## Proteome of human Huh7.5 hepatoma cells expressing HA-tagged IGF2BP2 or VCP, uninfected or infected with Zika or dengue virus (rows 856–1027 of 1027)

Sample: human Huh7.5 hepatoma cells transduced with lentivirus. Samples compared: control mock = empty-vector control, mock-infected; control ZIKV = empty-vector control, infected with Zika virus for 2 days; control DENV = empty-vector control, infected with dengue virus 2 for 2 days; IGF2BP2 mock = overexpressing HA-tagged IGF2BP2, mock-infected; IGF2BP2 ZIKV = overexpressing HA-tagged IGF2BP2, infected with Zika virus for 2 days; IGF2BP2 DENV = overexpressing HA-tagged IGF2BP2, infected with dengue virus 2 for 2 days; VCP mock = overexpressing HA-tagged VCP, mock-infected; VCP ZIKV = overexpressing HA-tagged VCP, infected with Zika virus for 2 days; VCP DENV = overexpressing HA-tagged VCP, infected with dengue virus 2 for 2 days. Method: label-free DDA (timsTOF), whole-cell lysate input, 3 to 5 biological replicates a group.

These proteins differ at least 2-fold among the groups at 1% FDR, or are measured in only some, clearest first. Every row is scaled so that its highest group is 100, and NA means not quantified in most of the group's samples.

Symbol	Protein id	Name	control mock	control ZIKV	control DENV	IGF2BP2 mock	IGF2BP2 ZIKV	IGF2BP2 DENV	VCP mock	VCP ZIKV	VCP DENV
ANXA7	P20073	Annexin A7	40	71	62	52	92	84	49	100	91
BLVRB	P30043	Flavin reductase (NADPH)	47	68	90	61	86	87	61	98	100
CLGN	O14967	Calmegin	100	60	97	97	69	85	98	50	54
MRPL47	Q9HD33	Large ribosomal subunit protein uL29m	100	53	66	74	42	51	78	54	50
GMPPA	Q96IJ6	Mannose-1-phosphate guanylyltransferase regulatory subunit alpha	45	58	75	50	62	76	49	73	100
VPS52	Q8N1B4	Vacuolar protein sorting-associated protein 52 homolog	76	43	59	100	59	60	72	71	68
GRSF1	Q12849	G-rich sequence factor 1	97	64	78	88	59	65	100	55	47
PLXNA1	Q9UIW2	Plexin-A1	100	47	50	90	47	46	97	57	63
PTGR1	Q14914	Prostaglandin reductase 1	49	82	88	51	87	82	53	93	100
C1GALT1C1	Q96EU7	C1GALT1-specific chaperone 1	80	50	42	100	73	60	74	58	57
RPS26/RPS26P11	P62854	Small ribosomal subunit protein eS26	46	90	79	49	94	100	50	76	62
EPHA2	P29317	Ephrin type-A receptor 2	55	100	96	49	94	81	68	98	79
CDC42EP1	Q00587	Cdc42 effector protein 1	94	56	58	85	51	49	100	48	50
H0YC42	H0YC42	Tumor protein D52	45	83	91	46	100	92	69	88	70
RAB11FIP5	Q9BXF6	Rab11 family-interacting protein 5	86	48	47	97	53	NA	100	59	68
RCOR1	Q9UKL0	REST corepressor 1	100	66	66	95	63	68	85	49	63
ZNF281	Q9Y2X9	Zinc finger protein 281	74	41	77	72	NA	47	100	NA	46
TAF12	Q16514	Transcription initiation factor TFIID subunit 12	82	NA	NA	100	57	41	78	70	44
NAT10	Q9H0A0	RNA cytidine acetyltransferase	100	94	61	67	67	46	82	75	49
C5orf22	Q49AR2	UPF0489 protein C5orf22	92	45	43	100	51	NA	65	44	56
VAMP3	Q15836	Vesicle-associated membrane protein 3	62	98	89	48	97	97	75	91	100
KIAA0319L	Q8IZA0	Dyslexia-associated protein KIAA0319-like protein	99	87	56	92	85	55	100	83	48
TUBB	P07437	Tubulin beta chain	47	97	80	60	100	92	66	91	96
SLC29A1	Q99808	Equilibrative nucleoside transporter 1	100	43	NA	72	NA	44	84	42	39
PITPNM1	O00562	Membrane-associated phosphatidylinositol transfer protein 1	56	66	72	61	77	73	49	95	100
GYG2	O15488	Glycogenin-2	52	78	42	49	100	NA	67	83	50
ABRAXAS2	Q15018	BRISC complex subunit Abraxas 2	39	82	68	47	100	79	48	88	85
CA2	P00918	Carbonic anhydrase 2	44	63	49	62	100	95	51	81	67
PPP1R10	Q96QC0	Serine/threonine-protein phosphatase 1 regulatory subunit 10	99	70	100	88	48	97	92	47	75
HDGF	P51858	Hepatoma-derived growth factor	61	82	67	47	78	78	67	100	86
GSTM3	P21266	Glutathione S-transferase Mu 3	41	50	48	73	100	79	44	51	58
CSTB	P04080	Cystatin-B	49	100	75	47	77	75	68	95	91
GYG1	P46976	Glycogenin-1	44	76	58	47	100	76	42	78	73
DNAJC19	Q96DA6	Mitochondrial import inner membrane translocase subunit TIM14	51	94	100	41	62	77	72	78	70
RPUSD3	Q6P087	Mitochondrial mRNA pseudouridine synthase RPUSD3	100	NA	55	70	NA	45	83	41	46
NPTN	Q9Y639	Neuroplastin	100	55	66	75	51	62	74	50	49
SNX8	Q9Y5X2	Sorting nexin-8	70	50	65	100	64	98	86	45	83
MRM3	Q9HC36	rRNA methyltransferase 3, mitochondrial	100	46	71	78	47	47	75	52	45
NCL	P19338	Nucleolin	44	85	82	66	100	95	69	88	83
CKB	P12277	Creatine kinase B-type	42	69	56	63	100	90	65	97	92
RRM1	P23921	Ribonucleoside-diphosphate reductase large subunit	100	93	62	96	76	47	96	75	48
EML2	O95834	Echinoderm microtubule-associated protein-like 2	60	83	82	52	100	70	41	80	100
RBM15	Q96T37	RNA-binding protein 15	98	46	69	100	52	71	83	48	72
ARV1	Q9H2C2	Protein ARV1	100	NA	NA	41	NA	NA	NA	NA	NA
AMDHD1	Q96NU7	Probable imidazolonepropionase	71	66	NA	90	100	71	69	42	52
TIMM9	Q9Y5J7	Mitochondrial import inner membrane translocase subunit Tim9	69	85	100	45	54	62	64	67	83
FKBP1A	P62942	Peptidyl-prolyl cis-trans isomerase FKBP1A	47	67	75	51	78	85	51	100	88
BIN1	O00499	Myc box-dependent-interacting protein 1	49	88	73	64	100	89	68	99	94
OS9	Q13438	Protein OS-9	60	57	100	55	50	81	67	47	65
SNX5	Q9Y5X3	Sorting nexin-5	45	73	70	62	82	100	59	72	85
PAPSS2	O95340	Bifunctional 3'-phosphoadenosine 5'-phosphosulfate synthase 2	45	60	61	65	100	96	53	77	85
SARS1	P49591	Serine--tRNA ligase, cytoplasmic	48	63	84	45	74	66	45	65	100
BPNT2	Q9NX62	Golgi-resident adenosine 3',5'-bisphosphate 3'-phosphatase	46	100	78	55	92	87	62	80	65
STX7	O15400	Syntaxin-7	46	66	65	54	100	83	57	70	75
HM13	Q8TCT9	Signal peptide peptidase	58	86	100	50	85	87	69	98	93
ANXA4	P09525	Annexin A4	42	77	74	50	100	94	55	98	100
NDUFV2	P19404	NADH dehydrogenase [ubiquinone] flavoprotein 2, mitochondrial	97	53	64	81	45	51	100	58	51
PEPD	P12955	Xaa-Pro dipeptidase	49	59	76	61	77	97	59	68	100
TIGAR	Q9NQ88	Fructose-2,6-bisphosphatase TIGAR	49	78	69	58	86	100	49	81	87
COMMD8	Q9NX08	COMM domain-containing protein 8	85	47	69	100	62	59	87	62	70
NIT2	Q9NQR4	Omega-amidase NIT2	63	75	66	61	100	85	48	97	92
FKBP5	Q13451	Peptidyl-prolyl cis-trans isomerase FKBP5	79	97	48	78	100	70	48	50	54
NOMO2/NOMO3	Q5JPE7	BOS complex subunit NOMO2	94	88	69	76	89	64	100	85	48
APEX1	P27695	DNA repair nuclease/redox regulator APEX1	61	75	61	58	63	64	49	100	81
HAUS1	Q96CS2	HAUS augmin-like complex subunit 1	100	50	52	71	47	NA	65	NA	47
COQ5	Q5HYK3	2-methoxy-6-polyprenyl-1,4-benzoquinol methylase, mitochondrial	100	53	57	81	49	60	74	45	48
CMIP	Q8IY22	C-Maf-inducing protein	100	48	47	94	53	63	78	54	58
FBXL12	Q9NXK8	F-box/LRR-repeat protein 12	48	86	55	64	100	70	52	69	NA
EED	O75530	Polycomb protein EED	96	57	60	89	47	52	100	65	67
IGF1R	P08069	Insulin-like growth factor 1 receptor	86	57	58	77	51	47	100	48	54
SLC12A2	P55011	Solute carrier family 12 member 2	49	51	50	75	100	92	62	48	56
SDAD1	Q9NVU7	Protein SDA1 homolog	100	63	62	82	56	61	84	55	48
SPTBN2	O15020	Spectrin beta chain, non-erythrocytic 2	89	78	54	100	83	60	85	70	49
PSMA4	P25789	Proteasome subunit alpha type-4	64	74	74	52	79	75	47	94	100
CD99	P14209	CD99 antigen	100	61	63	90	49	62	84	61	54
CAPZA2	P47755	F-actin-capping protein subunit alpha-2	47	79	63	50	100	78	57	77	85
RIC8A	Q9NPQ8	Chaperone Ric-8A	48	72	45	50	100	51	44	64	44
GTPBP4	Q9BZE4	GTP-binding protein 4	79	100	56	82	78	59	76	81	49
ABCB1	P08183	ATP-dependent translocase ABCB1	47	60	58	72	100	81	55	62	65
SLC44A1	Q8WWI5	Choline transporter-like protein 1	100	77	59	83	75	48	87	79	57
SORBS1	Q9BX66	Sorbin and SH3 domain-containing protein 1	47	72	69	61	86	88	55	100	87
REXO2	Q9Y3B8	Oligoribonuclease, mitochondrial	46	66	83	55	67	67	54	66	100
EPB41	P11171	Protein 4.1	100	67	87	62	47	63	75	57	71
AFF4	Q9UHB7	AF4/FMR2 family member 4	79	NA	83	94	NA	100	98	47	81
VPS35	Q96QK1	Vacuolar protein sorting-associated protein 35	48	74	63	57	100	81	56	70	79
NOP2	P46087	28S rRNA (cytosine(4447)-C(5))-methyltransferase	73	100	63	67	86	73	70	85	49
ARHGAP17	Q68EM7	Rho GTPase-activating protein 17	50	66	57	61	100	85	55	75	80
BNIP1	Q12981	Vesicle transport protein SEC20	62	77	100	47	71	84	63	67	85
CNPY2	Q9Y2B0	Protein canopy homolog 2	100	68	61	91	69	68	77	65	47
PHYHIPL	Q96FC7	Phytanoyl-CoA hydroxylase-interacting protein-like	76	46	44	100	84	63	70	81	83
TTI2	Q6NXR4	TELO2-interacting protein 2	100	57	55	99	65	45	93	62	63
TRAPPC3	O43617	Trafficking protein particle complex subunit 3	47	80	80	59	71	100	59	68	86
MNAT1	P51948	CDK-activating kinase assembly factor MAT1	100	55	78	79	46	69	80	59	73
NIP7	Q9Y221	60S ribosome subunit biogenesis protein NIP7 homolog	94	100	60	93	83	53	70	90	46
VIM	P08670	Vimentin	46	76	69	57	100	76	71	65	68
PI4K2B	Q8TCG2	Phosphatidylinositol 4-kinase type 2-beta	98	51	70	100	57	54	89	51	49
LGR4	Q9BXB1	Leucine-rich repeat-containing G-protein coupled receptor 4	92	NA	NA	100	NA	NA	89	49	NA
EDRF1	Q3B7T1	Erythroid differentiation-related factor 1	78	NA	50	100	NA	NA	93	NA	53
TAB1	Q15750	TGF-beta-activated kinase 1 and MAP3K7-binding protein 1	100	48	66	92	89	53	94	68	54
ENPP4	Q9Y6X5	Bis(5'-adenosyl)-triphosphatase ENPP4	83	55	72	100	58	46	80	61	68
GTF2B	Q00403	Transcription initiation factor IIB	73	48	83	91	59	79	73	49	100
GTF2E2	P29084	Transcription initiation factor IIE subunit beta	73	100	46	76	87	57	61	71	56
MRFAP1	Q9Y605	MORF4 family-associated protein 1	75	NA	47	73	NA	60	100	NA	63
PAPSS1	O43252	Bifunctional 3'-phosphoadenosine 5'-phosphosulfate synthase 1	55	70	56	65	100	88	46	85	90
ABCC2	Q92887	ATP-binding cassette sub-family C member 2	63	52	48	84	96	76	100	72	61
RPF2	Q9H7B2	Ribosome production factor 2 homolog	75	100	58	74	81	47	71	86	50
PTRHD1	Q6GMV3	Putative peptidyl-tRNA hydrolase PTRHD1	48	66	74	47	82	65	53	77	100
ZFR	Q96KR1	Zinc finger RNA-binding protein	100	72	71	81	50	57	76	53	60
ME1	P48163	NADP-dependent malic enzyme	49	64	64	53	90	75	57	87	100
LSM14B	Q9BX40	Protein LSM14 homolog B	75	67	60	94	71	58	100	56	47
HSPA13	P48723	Heat shock 70 kDa protein 13	74	56	100	71	48	78	81	50	67
TUBGCP3	Q96CW5	Gamma-tubulin complex component 3	91	49	73	100	77	49	91	60	65
GALNT2	Q10471	Polypeptide N-acetylgalactosaminyltransferase 2	100	82	62	88	77	66	98	89	48
CBX4	O00257	E3 SUMO-protein ligase CBX4	90	NA	64	90	49	55	100	51	62
CLP1	Q92989	Polyribonucleotide 5'-hydroxyl-kinase Clp1	86	57	78	91	56	75	100	50	72
LOX	P28300	Protein-lysine 6-oxidase	73	NA	65	51	NA	38	100	NA	42
GOLGA2	Q08379	Golgin subfamily A member 2	75	58	76	65	59	100	55	50	87
RRS1	Q15050	Ribosome biogenesis regulatory protein homolog	65	100	56	57	76	66	70	84	49
SMARCAD1	Q9H4L7	SWI/SNF-related matrix-associated actin-dependent regulator of chromatin subfamily A containing DEAD/H box 1	96	57	74	100	50	64	93	55	90
TMEM87A	Q8NBN3	Transmembrane protein 87A	64	63	52	88	100	71	64	55	49
TRAPPC2L	Q9UL33	Trafficking protein particle complex subunit 2-like protein	66	52	64	80	71	77	100	50	68
CHEK1	O14757	Serine/threonine-protein kinase Chk1	100	NA	NA	79	NA	NA	56	NA	NA
BET1	O15155	BET1 homolog	NA	NA	80	NA	NA	65	NA	33	100
CYBA	P13498	Cytochrome b-245 light chain	81	NA	35	84	NA	NA	100	NA	NA
FBXO6	Q9NRD1	F-box only protein 6	61	NA	NA	45	43	NA	NA	69	100
NDUFA3	O95167	NADH dehydrogenase [ubiquinone] 1 alpha subcomplex subunit 3	82	NA	51	51	NA	NA	100	NA	NA
MASTL	Q96GX5	Serine/threonine-protein kinase greatwall	100	35	NA	62	NA	NA	54	NA	NA
THBS1	P07996	Thrombospondin-1	NA	42	100	NA	31	64	NA	NA	52
COX17	Q14061	Cytochrome c oxidase copper chaperone	64	NA	NA	100	NA	NA	NA	43	NA
DHX34	Q14147	Probable ATP-dependent RNA helicase DHX34	90	50	NA	100	NA	NA	97	NA	NA
NT5C3B	Q969T7	7-methylguanosine phosphate-specific 5'-nucleotidase	76	NA	48	75	69	NA	79	100	87
BRD7	Q9NPI1	Bromodomain-containing protein 7	69	41	46	75	NA	NA	100	61	NA
AEBP2	Q6ZN18	Zinc finger protein AEBP2	48	NA	NA	78	NA	NA	100	NA	NA
TMEM192	Q8IY95	Transmembrane protein 192	56	92	100	61	NA	NA	68	65	NA
TSC2	P49815	Tuberin	95	NA	NA	100	NA	NA	50	NA	NA
PIK3R2	O00459	Phosphatidylinositol 3-kinase regulatory subunit beta	100	NA	NA	85	42	NA	65	NA	NA
GRAMD4	Q6IC98	GRAM domain-containing protein 4	100	NA	NA	75	NA	NA	53	NA	NA
DVL2	O14641	Segment polarity protein dishevelled homolog DVL-2	100	NA	NA	83	NA	NA	56	NA	NA
ANKRD17	O75179	Ankyrin repeat domain-containing protein 17	100	NA	86	87	58	NA	62	NA	NA
SNRPC	P09234	U1 small nuclear ribonucleoprotein C	73	100	NA	52	NA	NA	NA	59	92
MORF4L2	Q15014	Mortality factor 4-like protein 2	58	NA	NA	100	NA	NA	NA	NA	71
HERC2	O95714	E3 ubiquitin-protein ligase HERC2	92	NA	NA	100	NA	NA	85	56	NA
SNRPG/SNRPGP15	P62308	Small nuclear ribonucleoprotein G	66	90	NA	60	NA	100	NA	86	86
MFGE8	Q08431	Lactadherin	100	NA	NA	88	NA	NA	92	58	NA
CENPF	P49454	Centromere protein F	73	NA	NA	100	NA	NA	68	NA	NA
JAGN1	Q8N5M9	Protein jagunal homolog 1	88	100	72	68	NA	NA	75	90	NA
CMC1	Q7Z7K0	COX assembly mitochondrial protein homolog	100	NA	66	96	NA	83	NA	59	NA
MRPL20	Q9BYC9	Large ribosomal subunit protein bL20m	57	NA	NA	NA	NA	100	90	NA	NA
RNASEH2A	O75792	Ribonuclease H2 subunit A	NA	100	68	NA	96	NA	NA	NA	NA
NDUFB6	O95139	NADH dehydrogenase [ubiquinone] 1 beta subcomplex subunit 6	100	NA	NA	62	NA	NA	74	NA	NA
TRMT10A	Q8TBZ6	tRNA methyltransferase 10 homolog A	76	NA	69	79	86	NA	86	77	100
RNF123	Q5XPI4	E3 ubiquitin-protein ligase RNF123	66	NA	NA	100	NA	NA	NA	NA	NA
TANK	Q92844	TRAF family member-associated NF-kappa-B activator	81	NA	86	71	NA	NA	76	NA	100
TSPAN14	Q8NG11	Tetraspanin-14	100	NA	NA	NA	NA	NA	85	93	NA
VPS72	Q15906	Vacuolar protein sorting-associated protein 72 homolog	90	NA	NA	100	NA	NA	81	NA	NA
KMT2C	Q8NEZ4	Histone-lysine N-methyltransferase 2C	77	100	95	NA	NA	NA	85	NA	NA
PCDHGB3	Q9Y5G1	Protocadherin gamma-B3	100	NA	NA	98	NA	NA	86	NA	NA
TPD52	P55327	Tumor protein D52	NA	NA	82	NA	NA	93	NA	NA	100
GNPTAB	Q3T906	N-acetylglucosamine-1-phosphotransferase subunits alpha/beta	97	NA	NA	100	NA	NA	80	NA	NA
VKORC1L1	Q8N0U8	Vitamin K epoxide reductase complex subunit 1-like protein 1	NA	100	NA	NA	82	98	NA	NA	NA
AURKB	Q96GD4	Aurora kinase B	100	NA	NA	93	NA	NA	100	NA	NA
PAPOLG	Q9BWT3	Poly(A) polymerase gamma	NA	NA	NA	85	NA	NA	100	NA	NA
MYEF2	Q9P2K5	Myelin expression factor 2	91	NA	NA	100	88	NA	NA	NA	NA
FBXO7	Q9Y3I1	F-box only protein 7	100	NA	NA	87	NA	NA	85	94	NA
RAP2A	P10114	Ras-related protein Rap-2a	90	NA	NA	100	NA	NA	NA	NA	NA
SFSWAP	Q12872	Splicing factor, suppressor of white-apricot homolog	90	NA	NA	NA	NA	NA	100	NA	NA
MGRN1	O60291	E3 ubiquitin-protein ligase MGRN1	91	NA	NA	97	NA	NA	100	NA	NA
OSBPL1A	Q9BXW6	Oxysterol-binding protein-related protein 1	100	NA	NA	96	NA	NA	NA	NA	NA
ASPM	Q8IZT6	Abnormal spindle-like microcephaly-associated protein	98	NA	NA	100	NA	NA	96	NA	NA
ESS2	Q96DF8	Splicing factor ESS-2 homolog	100	NA	NA	99	NA	NA	96	NA	NA
FAM8A1	Q9UBU6	Protein FAM8A1	100	NA	NA	100	NA	NA	NA	NA	NA
CROCC	Q5TZA2	Rootletin	NA	NA	NA	NA	NA	100	NA	NA	NA